Haemolymph metabolites of male and female Margaret River hairy marron (Cherax tenuimanus) before and after mate pairing, negative-mode LC-MS

The Margaret River hairy marron is a critically endangered Australian freshwater crayfish that breeds poorly in captivity and has been largely displaced in the wild by its relative Cherax cainii. Adult males and females were kept alone in aquaria during the mating season and bled once from the ventral sinus. Each was then housed with a similar-sized partner of the opposite sex and sampled again at three later timepoints over about four weeks. The same animals were sampled at every timepoint, so each group follows the same individuals through time.

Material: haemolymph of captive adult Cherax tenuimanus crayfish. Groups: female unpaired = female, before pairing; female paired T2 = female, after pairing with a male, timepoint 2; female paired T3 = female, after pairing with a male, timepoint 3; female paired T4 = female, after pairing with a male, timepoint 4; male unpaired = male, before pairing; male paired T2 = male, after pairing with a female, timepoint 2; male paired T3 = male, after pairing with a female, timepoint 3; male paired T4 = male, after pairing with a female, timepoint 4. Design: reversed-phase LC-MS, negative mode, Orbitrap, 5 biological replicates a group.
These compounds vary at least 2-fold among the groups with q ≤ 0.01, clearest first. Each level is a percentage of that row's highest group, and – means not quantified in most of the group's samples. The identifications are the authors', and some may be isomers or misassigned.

compound	female unpaired	female paired T2	female paired T3	female paired T4	male unpaired	male paired T2	male paired T3	male paired T4
Kynurenic acid	100	53	52	50	1	1	1	1
Deoxyinosine	100	74	71	59	<1	66	72	43
Azelaic acid	100	52	13	13	96	56	12	13
UMP	100	28	14	45	8	25	11	42
Inosine	98	100	81	61	29	33	28	35
Indolelactic acid	45	71	80	100	31	75	74	52
Tryptophan	100	90	78	61	42	73	79	53
Hydroxyphenyllactic acid	45	74	80	100	42	57	55	67

Kynurenic acid, a tryptophan breakdown product of the kynurenine pathway, is highest in females at every timepoint and barely detected in males. Azelaic acid is at its highest in both sexes before pairing and falls steeply by the third and fourth samplings. No animals were left unpaired after the first sampling, so changes over time may reflect handling, repeated bleeding or season as well as the presence of a mate.